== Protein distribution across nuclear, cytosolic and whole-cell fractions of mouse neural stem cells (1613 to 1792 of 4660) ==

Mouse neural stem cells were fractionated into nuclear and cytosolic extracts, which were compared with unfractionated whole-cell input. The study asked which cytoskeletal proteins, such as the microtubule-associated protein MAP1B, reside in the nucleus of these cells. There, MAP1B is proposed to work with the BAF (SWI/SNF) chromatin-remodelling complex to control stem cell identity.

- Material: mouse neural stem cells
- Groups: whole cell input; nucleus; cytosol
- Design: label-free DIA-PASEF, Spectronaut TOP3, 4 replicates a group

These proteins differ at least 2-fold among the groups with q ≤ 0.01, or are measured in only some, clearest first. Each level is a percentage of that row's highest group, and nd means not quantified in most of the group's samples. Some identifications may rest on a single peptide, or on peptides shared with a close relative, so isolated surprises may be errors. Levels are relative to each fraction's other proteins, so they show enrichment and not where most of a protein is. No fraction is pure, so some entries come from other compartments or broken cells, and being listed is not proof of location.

- Stambp, STAM-binding protein — whole cell input = 68, nucleus = 14, cytosol = 100
- Arpc5l, Actin-related protein 2/3 complex subunit 5-like protein — whole cell input = 52, nucleus = 27, cytosol = 100
- Mtmr7, Phosphatidylinositol-3-phosphate phosphatase MTMR7 — whole cell input = 61, nucleus = 21, cytosol = 100
- Wdr62, WD repeat-containing protein 62 — whole cell input = 66, nucleus = 23, cytosol = 100
- Rcor3, REST corepressor 3 — whole cell input = 31, nucleus = 100, cytosol = 20
- Tacc3, Transforming acidic coiled-coil-containing protein 3 — whole cell input = 67, nucleus = 24, cytosol = 100
- Tmx4, Thioredoxin-related transmembrane protein 4 — whole cell input = 66, nucleus = 100, cytosol = 19
- Grk2, Beta-adrenergic receptor kinase 1 — whole cell input = 98, nucleus = 23, cytosol = 100
- Trappc11, Trafficking protein particle complex subunit 11 — whole cell input = 57, nucleus = 19, cytosol = 100
- Emx2, Homeobox protein EMX2 — whole cell input = 45, nucleus = 100, cytosol = 14
- Ino80, Chromatin-remodeling ATPase INO80 — whole cell input = 16, nucleus = 100, cytosol = nd
- Dock11, Dedicator of cytokinesis protein 11 — whole cell input = 38, nucleus = 100, cytosol = 24
- Bcas2, Pre-mRNA-splicing factor SPF27 — whole cell input = 27, nucleus = 100, cytosol = 24
- Tram1, Translocating chain-associated membrane protein 1 — whole cell input = 32, nucleus = 100, cytosol = 12
- Nectin2, Nectin-2 — whole cell input = 53, nucleus = 100, cytosol = 19
- Lrrc20, Leucine-rich repeat-containing protein 20 — whole cell input = 58, nucleus = 21, cytosol = 100
- Iqcb1, IQ calmodulin-binding motif-containing protein 1 — whole cell input = 78, nucleus = 23, cytosol = 100
- Epc1, Enhancer of polycomb homolog 1 — whole cell input = 23, nucleus = 100, cytosol = 17
- Pgm3, Phosphoacetylglucosamine mutase — whole cell input = 53, nucleus = 20, cytosol = 100
- Fbxo38, F-box only protein 38 — whole cell input = 21, nucleus = 100, cytosol = 29
- Yrdc, Threonylcarbamoyl-AMP synthase — whole cell input = 84, nucleus = 21, cytosol = 100
- Pdlim1, PDZ and LIM domain protein 1 — whole cell input = 47, nucleus = 12, cytosol = 100
- Ubxn4, UBX domain-containing protein 4 — whole cell input = 60, nucleus = 100, cytosol = 23
- Ttc4, Tetratricopeptide repeat protein 4 — whole cell input = 55, nucleus = 19, cytosol = 100
- Dnm1l, Dynamin-1-like protein — whole cell input = 85, nucleus = 24, cytosol = 100
- Apbb1, Amyloid beta precursor protein binding family B member 1 — whole cell input = 85, nucleus = 24, cytosol = 100
- Gmip, GEM-interacting protein — whole cell input = 20, nucleus = 100, cytosol = 10
- Ctu2, Cytoplasmic tRNA 2-thiolation protein 2 — whole cell input = 59, nucleus = 20, cytosol = 100
- Eloc, Elongin-C — whole cell input = 60, nucleus = 23, cytosol = 100
- Dolk, Dolichol kinase — whole cell input = 85, nucleus = 100, cytosol = 10
- Dph2, 2-(3-amino-3-carboxypropyl)histidine synthase subunit 2 — whole cell input = 59, nucleus = 18, cytosol = 100
- Rpia, Ribose-5-phosphate isomerase — whole cell input = 67, nucleus = 25, cytosol = 100
- Alkbh8, tRNA (carboxymethyluridine(34)-5-O)-methyltransferase ALKBH8 — whole cell input = 54, nucleus = 21, cytosol = 100
- Lmna, Prelamin-A/C — whole cell input = 66, nucleus = 100, cytosol = 7
- Srpk2, SRSF protein kinase 2 — whole cell input = 56, nucleus = 25, cytosol = 100
- Atxn10, Ataxin-10 — whole cell input = 100, nucleus = 23, cytosol = 93
- Tk1, Thymidine kinase, cytosolic — whole cell input = 96, nucleus = 24, cytosol = 100
- Tut1, Speckle targeted PIP5K1A-regulated poly(A) polymerase — whole cell input = 52, nucleus = 14, cytosol = 100
- Chn1, N-chimaerin — whole cell input = 54, nucleus = 19, cytosol = 100
- H1-0, Histone H1.0 — whole cell input = 20, nucleus = 100, cytosol = 14
- Ppp3ca, Protein phosphatase 3 catalytic subunit alpha — whole cell input = 59, nucleus = 22, cytosol = 100
- Sf3a2, Splicing factor 3A subunit 2 — whole cell input = 28, nucleus = 100, cytosol = 27
- Utp6, U3 small nucleolar RNA-associated protein 6 homolog — whole cell input = 25, nucleus = 100, cytosol = 22
- Naxe, NAD(P)H-hydrate epimerase — whole cell input = 56, nucleus = 17, cytosol = 100
- Phyhipl, Phytanoyl-CoA hydroxylase-interacting protein-like — whole cell input = 54, nucleus = 9, cytosol = 100
- Csde1, Cold shock domain-containing protein E1 — whole cell input = 57, nucleus = 26, cytosol = 100
- Ppp6r3, Serine/threonine-protein phosphatase 6 regulatory subunit 3 — whole cell input = 56, nucleus = 24, cytosol = 100
- Dhrs7b, Dehydrogenase/reductase SDR family member 7B — whole cell input = 60, nucleus = 100, cytosol = 21
- Stt3a, Dolichyl-diphosphooligosaccharide--protein glycosyltransferase subunit STT3A — whole cell input = 79, nucleus = 100, cytosol = 14
- Ak1, Adenylate kinase isoenzyme 1 — whole cell input = 48, nucleus = 19, cytosol = 100
- Nrf1, Nuclear respiratory factor 1 — whole cell input = 25, nucleus = 100, cytosol = 25
- Recql4, ATP-dependent DNA helicase Q4 — whole cell input = 60, nucleus = 23, cytosol = 100
- Ccnd2, G1/S-specific cyclin-D2 — whole cell input = 67, nucleus = 18, cytosol = 100
- Prmt1, Protein arginine N-methyltransferase 1 — whole cell input = 57, nucleus = 24, cytosol = 100
- Serbp1, SERPINE1 mRNA-binding protein 1 — whole cell input = 57, nucleus = 23, cytosol = 100
- Ubn1, Ubinuclein-1 — whole cell input = 19, nucleus = 100, cytosol = nd
- Usp9x, Ubiquitin carboxyl-terminal hydrolase 9X — whole cell input = 57, nucleus = 20, cytosol = 100
- Mettl2, tRNA N(3)-cytidine methyltransferase METTL2 — whole cell input = 77, nucleus = 19, cytosol = 100
- Jmjd6, Bifunctional arginine demethylase and lysyl-hydroxylase JMJD6 — whole cell input = 51, nucleus = 24, cytosol = 100
- Naa15, N-alpha-acetyltransferase 15, NatA auxiliary subunit — whole cell input = 54, nucleus = 22, cytosol = 100
- Ik, Protein Red — whole cell input = 29, nucleus = 100, cytosol = 27
- Noc3l, Nucleolar complex protein 3 homolog — whole cell input = 36, nucleus = 100, cytosol = 12
- Ric8a, Chaperone Ric-8A — whole cell input = 77, nucleus = 23, cytosol = 100
- Ctu1, Cytoplasmic tRNA 2-thiolation protein 1 — whole cell input = 55, nucleus = 17, cytosol = 100
- Ddx39a, ATP-dependent RNA helicase DDX39A — whole cell input = 25, nucleus = 100, cytosol = 24
- Cenpt, Centromere protein T — whole cell input = 23, nucleus = 100, cytosol = 15
- Copb2, Coatomer subunit beta' — whole cell input = 60, nucleus = 22, cytosol = 100
- Lin54, Protein lin-54 homolog — whole cell input = 42, nucleus = 100, cytosol = 19
- Gab1, GRB2-associated-binding protein 1 — whole cell input = 66, nucleus = 25, cytosol = 100
- Arpc4, Actin-related protein 2/3 complex subunit 4 — whole cell input = 55, nucleus = 27, cytosol = 100
- Ubtf, Nucleolar transcription factor 1 — whole cell input = 22, nucleus = 100, cytosol = 19
- Rufy3, Protein RUFY3 — whole cell input = 96, nucleus = 22, cytosol = 100
- Tsr3, 18S rRNA aminocarboxypropyltransferase — whole cell input = 63, nucleus = 25, cytosol = 100
- Eomes, Eomesodermin homolog — whole cell input = 46, nucleus = 100, cytosol = 28
- Elp4, Elongator complex protein 4 — whole cell input = 71, nucleus = 28, cytosol = 100
- Cap1, Adenylyl cyclase-associated protein 1 — whole cell input = 53, nucleus = 16, cytosol = 100
- Rpl18, Large ribosomal subunit protein eL18 — whole cell input = 55, nucleus = 23, cytosol = 100
- Larp1, La-related protein 1 — whole cell input = 59, nucleus = 25, cytosol = 100
- Atp6v1f, V-type proton ATPase subunit F — whole cell input = 68, nucleus = 23, cytosol = 100
- Sec16a, Protein transport protein Sec16A — whole cell input = 87, nucleus = 24, cytosol = 100
- Degs1, Sphingolipid delta(4)-desaturase DES1 — whole cell input = 78, nucleus = 100, cytosol = 16
- Klc4, Kinesin light chain 4 — whole cell input = 56, nucleus = 23, cytosol = 100
- Nkrf, NF-kappa-B-repressing factor — whole cell input = 28, nucleus = 100, cytosol = 23
- Etf1, Eukaryotic peptide chain release factor subunit 1 — whole cell input = 67, nucleus = 27, cytosol = 100
- Arvcf, Splicing regulator ARVCF — whole cell input = 39, nucleus = 100, cytosol = 17
- Zranb2, Zinc finger Ran-binding domain-containing protein 2 — whole cell input = 49, nucleus = 21, cytosol = 100
- Ints12, Integrator complex subunit 12 — whole cell input = 35, nucleus = 100, cytosol = 22
- Aqr, RNA helicase aquarius — whole cell input = 27, nucleus = 100, cytosol = 36
- Cwc25, Pre-mRNA-splicing factor CWC25 homolog — whole cell input = 38, nucleus = 100, cytosol = 24
- Tpr, Nucleoprotein TPR — whole cell input = 37, nucleus = 100, cytosol = 20
- Chfr, E3 ubiquitin-protein ligase CHFR — whole cell input = 63, nucleus = 11, cytosol = 100
- Ing1, Inhibitor of growth protein 1 — whole cell input = 37, nucleus = 100, cytosol = 23
- Ptpn12, Tyrosine-protein phosphatase non-receptor type 12 — whole cell input = 83, nucleus = 24, cytosol = 100
- Pknox1, Homeobox protein PKNOX1 — whole cell input = 36, nucleus = 100, cytosol = 14
- Spin4, Spindlin-4 — whole cell input = 12, nucleus = 100, cytosol = nd
- Hus1, Checkpoint protein HUS1 — whole cell input = 46, nucleus = 17, cytosol = 100
- Rrp9, U3 small nucleolar RNA-interacting protein 2 — whole cell input = 22, nucleus = 100, cytosol = 26
- Ppp2cb, Serine/threonine-protein phosphatase 2A catalytic subunit beta isoform — whole cell input = 49, nucleus = 26, cytosol = 100
- Rpl29, Large ribosomal subunit protein eL29 — whole cell input = 58, nucleus = 23, cytosol = 100
- Rpl13a, Large ribosomal subunit protein uL13 — whole cell input = 56, nucleus = 25, cytosol = 100
- Ess2, Splicing factor ESS-2 homolog — whole cell input = 46, nucleus = 100, cytosol = 22
- Jade1, Protein Jade-1 — whole cell input = 18, nucleus = 100, cytosol = 15
- Gstz1, Maleylacetoacetate isomerase — whole cell input = 61, nucleus = 18, cytosol = 100
- Eif3d, Eukaryotic translation initiation factor 3 subunit D — whole cell input = 62, nucleus = 25, cytosol = 100
- Ctnna2, Catenin alpha-2 — whole cell input = 35, nucleus = 100, cytosol = 22
- Abitram, Protein Abitram — whole cell input = 55, nucleus = 7, cytosol = 100
- Rpl9, Large ribosomal subunit protein uL6 — whole cell input = 49, nucleus = 24, cytosol = 100
- Ccdc47, PAT complex subunit CCDC47 — whole cell input = 61, nucleus = 100, cytosol = 20
- Lyplal1, Lysophospholipase-like protein 1 — whole cell input = 57, nucleus = 24, cytosol = 100
- Xrcc1, DNA repair protein XRCC1 — whole cell input = 27, nucleus = 100, cytosol = 26
- Hif1an, Hypoxia-inducible factor 1-alpha inhibitor — whole cell input = 52, nucleus = 14, cytosol = 100
- Nap1l1, Nucleosome assembly protein 1-like 1 — whole cell input = 60, nucleus = 25, cytosol = 100
- Pdcd2, Programmed cell death protein 2 — whole cell input = 64, nucleus = 22, cytosol = 100
- Srpk1, SRSF protein kinase 1 — whole cell input = 55, nucleus = 25, cytosol = 100
- Nsd1, Histone-lysine N-methyltransferase, H3 lysine-36 specific — whole cell input = 22, nucleus = 100, cytosol = 18
- Usp28, Ubiquitin carboxyl-terminal hydrolase 28 — whole cell input = 58, nucleus = 25, cytosol = 100
- Rps15a, Small ribosomal subunit protein uS8 — whole cell input = 53, nucleus = 18, cytosol = 100
- Tars3, Threonine--tRNA ligase 2, cytoplasmic — whole cell input = 48, nucleus = 17, cytosol = 100
- Rspo3, R-spondin-3 — whole cell input = 52, nucleus = 17, cytosol = 100
- S100a11, Protein S100-A11 — whole cell input = 68, nucleus = 19, cytosol = 100
- Caap1, Caspase activity and apoptosis inhibitor 1 — whole cell input = 40, nucleus = 100, cytosol = 20
- Ints5, Integrator complex subunit 5 — whole cell input = 35, nucleus = 100, cytosol = 21
- Acat1, Acetyl-CoA acetyltransferase, mitochondrial — whole cell input = 24, nucleus = 100, cytosol = 19
- Klhdc2, Kelch domain-containing protein 2 — whole cell input = 53, nucleus = 25, cytosol = 100
- Nop10, H/ACA ribonucleoprotein complex subunit 3 — whole cell input = 21, nucleus = 100, cytosol = 20
- Rufy1, RUN and FYVE domain-containing protein 1 — whole cell input = 81, nucleus = 23, cytosol = 100
- Ctnna1, Catenin alpha-1 — whole cell input = 39, nucleus = 100, cytosol = 19
- Nudt1, Oxidized purine nucleoside triphosphate hydrolase — whole cell input = 54, nucleus = 13, cytosol = 100
- Cyb5r4, Cytochrome b5 reductase 4 — whole cell input = 54, nucleus = 18, cytosol = 100
- Phf20, PHD finger protein 20 — whole cell input = 20, nucleus = 100, cytosol = 13
- Ythdf2, YTH domain-containing family protein 2 — whole cell input = 74, nucleus = 21, cytosol = 100
- Mbtd1, MBT domain-containing protein 1 — whole cell input = 29, nucleus = 100, cytosol = 24
- Prpf38a, Pre-mRNA-splicing factor 38A — whole cell input = 28, nucleus = 100, cytosol = 23
- Farsa, Phenylalanine--tRNA ligase alpha subunit — whole cell input = 66, nucleus = 26, cytosol = 100
- Krr1, KRR1 small subunit processome component homolog — whole cell input = 22, nucleus = 100, cytosol = 21
- Cpsf7, Cleavage and polyadenylation specificity factor subunit 7 — whole cell input = 41, nucleus = 100, cytosol = 28
- Rpain, RPA-interacting protein — whole cell input = 56, nucleus = 14, cytosol = 100
- Cdc73, Parafibromin — whole cell input = 30, nucleus = 100, cytosol = 26
- Med27, Mediator of RNA polymerase II transcription subunit 27 — whole cell input = 36, nucleus = 100, cytosol = 22
- Mysm1, Deubiquitinase MYSM1 — whole cell input = 33, nucleus = 100, cytosol = 19
- Tra2a, Transformer-2 protein homolog alpha — whole cell input = 23, nucleus = 100, cytosol = 29
- Bag6, Large proline-rich protein BAG6 — whole cell input = 77, nucleus = 27, cytosol = 100
- Slc39a7, Zinc transporter SLC39A7 — whole cell input = 90, nucleus = 100, cytosol = 19
- Ddx10, Probable ATP-dependent RNA helicase DDX10 — whole cell input = 22, nucleus = 100, cytosol = 22
- Alg8, Dolichyl pyrophosphate Glc1Man9GlcNAc2 alpha-1,3-glucosyltransferase — whole cell input = 86, nucleus = 100, cytosol = 22
- Adar, Double-stranded RNA-specific adenosine deaminase — whole cell input = 35, nucleus = 100, cytosol = 26
- Atad2, ATPase family AAA domain-containing protein 2 — whole cell input = 18, nucleus = 100, cytosol = 12
- Chtop, Chromatin target of PRMT1 protein — whole cell input = 29, nucleus = 100, cytosol = 18
- Cdc27, Cell division cycle protein 27 homolog — whole cell input = 29, nucleus = 100, cytosol = 22
- Atg5, Autophagy protein 5 — whole cell input = 71, nucleus = 26, cytosol = 100
- Cdk5, Cyclin-dependent kinase 5 — whole cell input = 56, nucleus = 23, cytosol = 100
- Ube2d1, Ubiquitin-conjugating enzyme E2 D1 — whole cell input = 42, nucleus = 14, cytosol = 100
- Lrrc41, Leucine-rich repeat-containing protein 41 — whole cell input = 36, nucleus = 100, cytosol = 22
- Arpin, Arpin — whole cell input = 63, nucleus = 18, cytosol = 100
- Carnmt1, Carnosine N-methyltransferase — whole cell input = 53, nucleus = 22, cytosol = 100
- Ermp1, Endoplasmic reticulum metallopeptidase 1 — whole cell input = 79, nucleus = 100, cytosol = 15
- Emd, Emerin — whole cell input = 88, nucleus = 100, cytosol = 19
- Gon4l, GON-4-like protein — whole cell input = 25, nucleus = 100, cytosol = 28
- Rad50, DNA repair protein RAD50 — whole cell input = 33, nucleus = 100, cytosol = 21
- Sema6a, Semaphorin-6A — whole cell input = 100, nucleus = 52, cytosol = 9
- Trappc5, Trafficking protein particle complex subunit 5 — whole cell input = 62, nucleus = 26, cytosol = 100
- Mfsd10, Major facilitator superfamily domain-containing protein 10 — whole cell input = 82, nucleus = 100, cytosol = 24
- Map1lc3a, Microtubule-associated protein 1 light chain 3 alpha — whole cell input = 41, nucleus = 22, cytosol = 100
- Tfip11, Tuftelin-interacting protein 11 — whole cell input = 31, nucleus = 100, cytosol = 28
- Tbce, Tubulin-specific chaperone E — whole cell input = 54, nucleus = 20, cytosol = 100
- Brpf3, Bromodomain and PHD finger-containing protein 3 — whole cell input = 20, nucleus = 100, cytosol = nd
- Pabpn1, Polyadenylate-binding protein 2 — whole cell input = 27, nucleus = 100, cytosol = 25
- Kif2c, Kinesin-like protein KIF2C — whole cell input = 34, nucleus = 100, cytosol = 21
- Morc2a, ATPase MORC2A — whole cell input = 36, nucleus = 100, cytosol = 26
- Lpin2, Phosphatidate phosphatase LPIN2 — whole cell input = 82, nucleus = 24, cytosol = 100
- Rpl36, Large ribosomal subunit protein eL36 — whole cell input = 58, nucleus = 24, cytosol = 100
- Ppm1f, Protein phosphatase 1F — whole cell input = 45, nucleus = 17, cytosol = 100
- Zc3hav1l, Zinc finger CCCH-type antiviral protein 1-like — whole cell input = 65, nucleus = 27, cytosol = 100
- Kmt2c, Histone-lysine N-methyltransferase 2C — whole cell input = 32, nucleus = 100, cytosol = 16
- Ppp3r1, Calcineurin subunit B type 1 — whole cell input = 59, nucleus = 21, cytosol = 100
- Ubac2, Ubiquitin-associated domain-containing protein 2 — whole cell input = 98, nucleus = 100, cytosol = 23
- Rps8, Small ribosomal subunit protein eS8 — whole cell input = 58, nucleus = 23, cytosol = 100
- Rps23, Small ribosomal subunit protein uS12 — whole cell input = 46, nucleus = 18, cytosol = 100
- Usp10, Ubiquitin carboxyl-terminal hydrolase 10 — whole cell input = 66, nucleus = 25, cytosol = 100
- Camk1, Calcium/calmodulin-dependent protein kinase type 1 — whole cell input = 61, nucleus = 18, cytosol = 100